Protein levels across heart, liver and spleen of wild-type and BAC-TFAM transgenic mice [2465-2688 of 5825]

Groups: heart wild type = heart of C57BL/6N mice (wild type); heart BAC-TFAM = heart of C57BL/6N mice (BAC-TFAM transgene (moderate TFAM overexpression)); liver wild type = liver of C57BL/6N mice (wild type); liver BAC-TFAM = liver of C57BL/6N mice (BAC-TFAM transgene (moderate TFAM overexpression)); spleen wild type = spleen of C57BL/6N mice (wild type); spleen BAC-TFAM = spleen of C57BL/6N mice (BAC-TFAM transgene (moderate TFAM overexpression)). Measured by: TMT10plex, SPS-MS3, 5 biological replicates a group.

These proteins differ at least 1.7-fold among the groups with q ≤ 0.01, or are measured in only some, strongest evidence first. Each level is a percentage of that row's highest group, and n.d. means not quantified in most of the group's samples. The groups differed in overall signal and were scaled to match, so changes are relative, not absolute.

gene	protein_name	heart wild type	heart BAC-TFAM	liver wild type	liver BAC-TFAM	spleen wild type	spleen BAC-TFAM
Srpra	Signal recognition particle receptor subunit alpha	20	19	100	95	20	23
Magoh/Magohb	Protein mago nashi homolog	19	22	20	22	94	100
Phc3	Polyhomeotic-like protein 3	14	15	29	28	84	100
H2bc21	Histone H2B type 2-E	100	91	16	17	28	26
Por	NADPH--cytochrome P450 reductase	10	12	68	100	18	17
Prkd2	Serine/threonine-protein kinase D2	n.d.	n.d.	12	14	93	100
Rab21	Ras-related protein Rab-21	33	29	18	18	95	100
Itgb1bp1	Integrin beta-1-binding protein 1	n.d.	n.d.	94	100	5	4
Klhdc4	Kelch domain-containing protein 4	17	19	100	100	82	73
Slc39a7	Zinc transporter SLC39A7	n.d.	n.d.	87	100	3	4
Ebf1/Ebf2/Ebf3	Transcription factor COE1	10	11	n.d.	n.d.	98	100
Mcam	Cell surface glycoprotein MUC18	85	100	14	18	10	10
Dnm1l	Dynamin-1-like protein	92	100	28	27	26	25
Aff4	AF4/FMR2 family member 4	n.d.	n.d.	100	98	8	6
Got1	Aspartate aminotransferase, cytoplasmic	100	97	80	65	14	13
Znf865	Zinc finger protein 865	n.d.	n.d.	8	12	100	100
Pnkd	Probable thioesterase PNKD	100	98	99	92	19	20
Nutf2	Nuclear transport factor 2	79	100	11	12	19	19
Znf655	Zinc finger protein 655	n.d.	n.d.	12	13	100	91
Otud6b	Deubiquitinase OTUD6B	100	92	28	29	18	17
Dctn6	Dynactin subunit 6	100	99	20	20	27	25
Cyp4b1	Cytochrome P450 4B1	6	9	75	100	26	16
Exosc10	Exosome complex component 10	20	20	51	49	96	100
Mrps7	Small ribosomal subunit protein uS7m	94	100	73	70	20	21
Gmpr2	GMP reductase 2	17	16	30	31	100	86
Smim19	Small integral membrane protein 19	9	11	98	100	n.d.	n.d.
Mcat	Malonyl-CoA-acyl carrier protein transacylase, mitochondrial	79	100	29	31	10	13
Wdr55	WD repeat-containing protein 55	n.d.	n.d.	11	11	100	94
Hsd17b12	Very-long-chain 3-oxoacyl-CoA reductase	11	15	100	92	26	30
Chrac1	Chromatin accessibility complex protein 1	23	21	16	18	100	94
Coro7	Coronin-7	21	22	44	48	99	100
Jchain	Immunoglobulin J chain	19	15	6	9	100	81
Dsp	Desmoplakin	100	94	12	13	n.d.	n.d.
Fscn1	Fascin	93	100	19	18	55	59
Vma22	Vacuolar ATPase assembly protein VMA22	11	11	16	14	100	83
Ergic1	Endoplasmic reticulum-Golgi intermediate compartment protein 1	6	7	100	76	10	11
Micos13	MICOS complex subunit MIC13	76	100	12	12	16	14
Npepps	Puromycin-sensitive aminopeptidase	81	100	16	17	14	14
Htra1	Serine protease HTRA1	100	96	n.d.	n.d.	14	14
Oxsm	3-oxoacyl-[acyl-carrier-protein] synthase, mitochondrial	100	96	61	68	12	14
Fnbp1l	Formin-binding protein 1-like	93	100	61	58	14	16
Vcl	Vinculin	98	100	27	24	37	36
Ulk1	Serine/threonine-protein kinase ULK1	100	94	13	16	n.d.	n.d.
Ankrd11	Ankyrin repeat domain-containing protein 11	n.d.	n.d.	13	13	100	99
Gab2	GRB2-associated-binding protein 2	13	10	n.d.	n.d.	95	100
Mrfap1	MORF4 family-associated protein 1	21	20	92	100	94	92
Ncoa2	Nuclear receptor coactivator 2	17	17	56	56	100	98
Usp25	Ubiquitin carboxyl-terminal hydrolase 25	33	39	22	22	100	89
Pla2g6	85/88 kDa calcium-independent phospholipase A2	n.d.	n.d.	100	92	14	14
Ccdc80	Coiled-coil domain-containing protein 80	15	10	n.d.	n.d.	100	93
Ppil4	Peptidyl-prolyl cis-trans isomerase-like 4	30	30	25	23	97	100
Csrp2	Cysteine and glycine-rich protein 2	92	70	16	16	100	95
Ambp	Protein AMBP	36	12	100	93	8	6
Chil3	Chitinase-like protein 3	n.d.	n.d.	7	6	100	91
Wipf1	WAS/WASL-interacting protein family member 1	n.d.	n.d.	7	8	100	100
Hmg20a	High mobility group protein 20A	41	42	17	17	100	99
Ascc1	Activating signal cointegrator 1 complex subunit 1	42	41	100	100	23	22
Golga4	Golgin subfamily A member 4	96	100	45	43	23	22
Slc25a46	Mitochondrial outer membrane protein SLC25A46	100	100	20	19	19	20
Cdkal1	Threonylcarbamoyladenosine tRNA methylthiotransferase	14	13	86	100	66	78
Tomm40	Mitochondrial import receptor subunit TOM40 homolog	90	100	28	26	17	17
Mcmbp	Mini-chromosome maintenance complex-binding protein	58	52	17	17	100	94
Mark2	Serine/threonine-protein kinase MARK2	47	43	20	20	100	99
Agt	Angiotensinogen	92	100	59	59	16	11
Trex1	Three-prime repair exonuclease 1	n.d.	n.d.	12	14	93	100
Apoc3	Apolipoprotein C-III	89	100	32	32	7	9
Xrcc6	X-ray repair cross-complementing protein 6	20	22	41	46	92	100
Atxn3	Ataxin-3	11	22	43	44	100	97
Atp2b1	Plasma membrane calcium-transporting ATPase 1	73	76	15	15	87	100
Chmp1b2	Charged multivesicular body protein 1B2	6	3	69	68	100	66
Kpna6	Importin subunit alpha-7	100	92	16	11	35	36
Igsf8	Immunoglobulin superfamily member 8	100	88	15	18	65	54
Ppbp	Chemokine subfamily B Cys-X-Cys	56	45	5	7	100	72
Eif3l	Eukaryotic translation initiation factor 3 subunit L	6	8	100	83	42	48
Stub1	E3 ubiquitin-protein ligase CHIP	100	93	18	15	50	50
Raph1	Ras association (RalGDS/AF-6) and pleckstrin homology domains 1	30	32	100	95	19	18
Micall1	MICAL-like protein 1	100	95	18	16	36	38
Selenbp1	Methanethiol oxidase	39	55	77	100	9	9
Custos	Protein CUSTOS	11	11	46	57	98	100
Dnm1	Dynamin-1	16	13	n.d.	n.d.	82	100
Ifi35	Interferon-induced 35 kDa protein homolog	19	19	61	56	98	100
Nup214	Nuclear pore complex protein Nup214	19	18	48	45	100	85
Chmp6	Charged multivesicular body protein 6	33	31	18	21	88	100
Tcirg1	V-type proton ATPase subunit a	n.d.	n.d.	15	17	97	100
Gtf2e2	General transcription factor IIE subunit 2	22	20	75	74	100	99
Pnpt1	Polyribonucleotide nucleotidyltransferase 1, mitochondrial	82	100	52	53	23	22
Rlim	E3 ubiquitin-protein ligase RLIM	18	15	19	17	100	99
Tmed7	Transmembrane emp24 domain-containing protein 7	13	6	99	100	36	35
Cryzl2	Quinone oxidoreductase-like protein 2	n.d.	n.d.	78	100	11	11
Polr1a	DNA-directed RNA polymerase I subunit RPA1	n.d.	n.d.	15	14	96	100
Ckap4	Cytoskeleton-associated protein 4	95	100	18	16	98	94
Gng11	Guanine nucleotide-binding protein G(I)/G(S)/G(O) subunit gamma-11	100	88	14	14	34	33
Snrpd1	Small nuclear ribonucleoprotein Sm D1	17	17	96	100	49	61
Actr5	Actin-related protein 5	n.d.	n.d.	13	12	94	100
Sf3b6	Splicing factor 3B subunit 6	9	11	92	85	66	100
Lrpap1	Alpha-2-macroglobulin receptor-associated protein	80	81	100	96	24	21
Pir	Pirin	n.d.	n.d.	100	98	13	10
Engase	Cytosolic endo-beta-N-acetylglucosaminidase	10	12	n.d.	n.d.	86	100
Rdx	Radixin	57	59	100	92	24	24
Sec61b	Protein transport protein Sec61 subunit beta	16	14	100	91	73	73
Foxk1	Forkhead box protein K1	19	18	52	49	100	100
Rmc1	Regulator of MON1-CCZ1 complex	41	39	15	14	100	95
Camsap1	Calmodulin-regulated spectrin-associated protein 1	89	100	20	16	32	27
Hspg2	Basement membrane-specific heparan sulfate proteoglycan core protein	100	94	23	22	28	26
Nbea	Neurobeachin	94	100	n.d.	n.d.	9	10
Cfap298	Cilia- and flagella-associated protein 298	71	65	14	8	96	100
Itgb6	Integrin beta-6	100	94	31	32	20	19
Creg1	Protein CREG1	20	20	23	20	100	91
Col6a1	Collagen alpha-1(VI) chain	99	100	18	20	46	56
Fbrsl1	Fibrosin-like 1	13	13	100	74	26	25
Oxr1	Oxidation resistance protein 1	84	97	100	88	22	21
Gnl3	Guanine nucleotide-binding protein-like 3	16	19	50	49	77	100
Rhob	Rho-related GTP-binding protein RhoB	59	100	9	8	93	93
Lman1	Protein ERGIC-53	21	22	100	88	27	26
Aip	AH receptor-interacting protein	23	22	32	32	97	100
Cntrob	Centrobin	n.d.	n.d.	17	14	100	96
Septin8	Septin-8	51	50	19	23	91	100
Cnot3	CCR4-NOT transcription complex subunit 3	26	27	66	66	96	100
Armc6	Armadillo repeat-containing protein 6	16	9	12	12	100	90
Nfu1	NFU1 iron-sulfur cluster scaffold homolog, mitochondrial	100	98	50	45	24	25
Gadd45gip1	Large ribosomal subunit protein mL64	95	100	59	47	16	17
Grhpr	Glyoxylate reductase/hydroxypyruvate reductase	95	93	100	88	24	26
Slc35a4		55	62	19	18	100	100
Vps37a	Vacuolar protein sorting-associated protein 37A	11	13	100	98	85	80
Aif1	Allograft inflammatory factor 1	13	12	24	26	87	100
Ntan1	Protein N-terminal asparagine amidohydrolase	20	19	n.d.	n.d.	95	100
Gstm5	Glutathione S-transferase Mu 5	98	100	14	16	18	13
Prkg1	cGMP-dependent protein kinase 1	98	100	4	4	30	26
Sidt2	SID1 transmembrane family member 2	20	17	58	52	100	93
Ing4	Inhibitor of growth protein 4	n.d.	n.d.	12	12	100	82
Strbp	Spermatid perinuclear RNA-binding protein	n.d.	n.d.	18	17	96	100
Leng8	Leukocyte receptor cluster member 8 homolog	44	43	19	20	94	100
Dcaf7	DDB1- and CUL4-associated factor 7	n.d.	n.d.	12	14	100	97
Dock7	Dedicator of cytokinesis protein 7	100	100	16	16	68	70
Mob2	MOB kinase activator 2	19	22	57	57	100	94
Rasal2	RAS protein activator like 2	100	91	35	32	16	16
Ptbp1	Polypyrimidine tract-binding protein 1	15	15	72	56	97	100
Fxr1	RNA-binding protein FXR1	90	100	26	25	32	30
Uvrag	UV radiation resistance-associated protein	n.d.	n.d.	15	17	100	91
Lifr	Leukemia inhibitory factor receptor	100	100	92	74	18	14
Polr3a	DNA-directed RNA polymerase	n.d.	n.d.	15	16	96	100
Tsc22d3	TSC22 domain family protein 3	67	73	16	14	100	82
Ctsz	Cathepsin Z	16	13	100	89	72	67
Gabpb2	GA-binding protein subunit beta-2	n.d.	n.d.	10	11	98	100
Pdlim5	PDZ and LIM domain protein 5	97	100	34	32	23	22
Pitpnc1	Cytoplasmic phosphatidylinositol transfer protein 1	100	97	16	16	32	34
Vps37c	Vacuolar protein sorting-associated protein 37C	98	100	25	18	25	21
Mapre3	Microtubule-associated protein RP/EB family member 3	72	100	44	41	13	13
Pum3	Pumilio homolog 3	n.d.	n.d.	14	12	100	98
Gcc2	GRIP and coiled-coil domain-containing protein 2	23	24	100	86	54	55
Csnk2a2	Casein kinase II subunit alpha'	21	19	100	93	87	95
Glo1	Lactoylglutathione lyase	30	31	95	100	23	20
Sqstm1	Sequestosome-1	100	96	43	36	20	22
Rangap1	Ran GTPase-activating protein 1	25	28	84	80	96	100
Dip2b	Disco-interacting protein 2 homolog B	10	10	45	64	100	85
Acot11	Acyl-coenzyme A thioesterase 11	100	96	57	60	12	13
Dnajc8	DnaJ homolog subfamily C member 8	37	38	20	22	98	100
Snapc1	snRNA-activating protein complex subunit 1	16	19	81	100	21	24
Pacs2	Phosphofurin acidic cluster sorting protein 2	89	92	22	20	100	96
Serpinf1	Pigment epithelium-derived factor	100	100	68	73	20	19
Pmpcb	Mitochondrial-processing peptidase subunit beta	100	96	69	62	23	22
Pctp	Phosphatidylcholine transfer protein	n.d.	n.d.	58	100	6	6
Mrpl28	Large ribosomal subunit protein bL28m	93	100	37	35	23	28
Itih3	Inter-alpha-trypsin inhibitor heavy chain H3	79	81	100	80	18	13
Gnai2	Guanine nucleotide-binding protein G(i) subunit alpha-2	32	32	13	17	87	100
Dapk1	Death-associated protein kinase 1	n.d.	n.d.	77	100	2	2
Aco1	Cytoplasmic aconitate hydratase	68	72	90	100	17	18
Selenop	Selenoprotein P	83	100	49	83	9	9
Col6a2	Collagen alpha-2(VI) chain	100	94	20	20	57	47
Nt5c	5'(3')-deoxyribonucleotidase, cytosolic type	12	12	30	32	68	100
Clic4	Chloride intracellular channel protein 4	100	96	49	54	21	24
Mtus1	Microtubule-associated tumor suppressor 1 homolog	10	9	100	95	n.d.	n.d.
Ptprj	Receptor-type tyrosine-protein phosphatase eta	n.d.	n.d.	13	13	98	100
Myef2	Myelin expression factor 2	9	9	80	82	92	100
Tars1	Threonine--tRNA ligase 1, cytoplasmic	23	22	100	95	20	20
Nab2	NGFI-A-binding protein 2	17	18	41	48	100	93
Nme3	Nucleoside diphosphate kinase 3	94	100	43	38	11	13
Tfip11	Tuftelin-interacting protein 11	23	24	68	63	98	100
Nectin1	Nectin-1	n.d.	n.d.	100	86	14	14
Mrpl9	Large ribosomal subunit protein bL9m	100	99	52	45	19	21
Gpbp1	Vasculin	16	25	16	15	93	100
Cox4i1	Cytochrome c oxidase subunit 4 isoform 1, mitochondrial	100	88	20	19	12	11
Prdx1	Peroxiredoxin-1	16	20	100	91	40	38
Rars2	Probable arginine--tRNA ligase, mitochondrial	84	100	56	50	13	13
Tbrg4	FAST kinase domain-containing protein 4	100	87	42	46	14	13
Dnaja2	DnaJ homolog subfamily A member 2	82	100	64	63	15	15
Nqo1	NAD(P)H dehydrogenase [quinone] 1	93	100	34	43	9	8
Ttr	Transthyretin	100	87	16	17	17	16
Slc25a42	Mitochondrial coenzyme A transporter SLC25A42	69	100	11	9	n.d.	n.d.
Ptrh2	Peptidyl-tRNA hydrolase 2, mitochondrial	100	95	53	43	21	23
Camk1d	Calcium/calmodulin-dependent protein kinase type 1D	n.d.	n.d.	12	12	91	100
Cilp2	Cartilage intermediate layer protein 2	99	100	12	11	29	31
Wdr53	WD repeat-containing protein 53	n.d.	n.d.	87	100	14	16
Gpkow	G-patch domain and KOW motifs-containing protein	25	24	58	58	100	100
Prkacb	cAMP-dependent protein kinase catalytic subunit beta	100	96	23	21	68	70
Ctdspl2	CTD small phosphatase-like protein 2	20	15	10	14	100	97
Stat3	Signal transducer and activator of transcription 3	19	22	73	69	97	100
Abcb7	Iron-sulfur clusters transporter ABCB7, mitochondrial	100	95	60	55	17	16
Iigp1	Interferon-inducible GTPase 1	9	10	85	100	11	11
Afdn	Afadin	58	57	100	87	23	22
Sh3d19	SH3 domain-containing protein 19	44	43	100	92	21	20
Ccnt1	Cyclin-T1	15	12	58	59	100	96
Twf2	Twinfilin-2	86	100	17	17	58	63
Picalm	Phosphatidylinositol-binding clathrin assembly protein	100	96	65	59	27	23
Ptcd3	Small ribosomal subunit protein mS39	96	100	39	36	17	19
Arl2	ADP-ribosylation factor-like protein 2	96	100	16	17	91	97
Actr8	Actin-related protein 8	n.d.	n.d.	12	14	95	100
Ppp1r2	Protein phosphatase inhibitor 2	100	91	18	17	21	20
Mindy2	Ubiquitin carboxyl-terminal hydrolase MINDY-2	55	40	16	20	95	100
Herc2	E3 ubiquitin-protein ligase HERC2	n.d.	n.d.	13	11	100	89
Mtfmt	Methionyl-tRNA formyltransferase, mitochondrial	100	100	18	13	n.d.	n.d.
Ptrhd1	Putative peptidyl-tRNA hydrolase PTRHD1	100	98	15	13	64	77
Slc12a2	Solute carrier family 12 member 2	14	11	n.d.	n.d.	94	100
Cox16	Cytochrome c oxidase assembly protein COX16 homolog, mitochondrial	70	78	100	98	21	24
Nup155	Nuclear pore complex protein Nup155	n.d.	n.d.	10	10	93	100
Pdzd8	PDZ domain-containing protein 8	19	19	58	54	100	98
Nup107	Nuclear pore complex protein Nup107	17	18	69	68	100	96
Pnpla2	Patatin-like phospholipase domain-containing protein 2	88	100	n.d.	n.d.	12	13
Gnao1	Guanine nucleotide-binding protein G(o) subunit alpha	81	100	n.d.	n.d.	8	9
Kctd12	BTB/POZ domain-containing protein KCTD12	56	56	19	21	86	100
Plekhh2	Pleckstrin homology domain-containing family H member 2	94	100	n.d.	n.d.	15	17
Sptan1	Spectrin alpha chain, non-erythrocytic 1	86	100	39	35	19	23
Dhrs3	Short-chain dehydrogenase/reductase 3	n.d.	n.d.	76	100	9	11
Tmem120a	Transmembrane protein 120A	12	16	78	68	79	100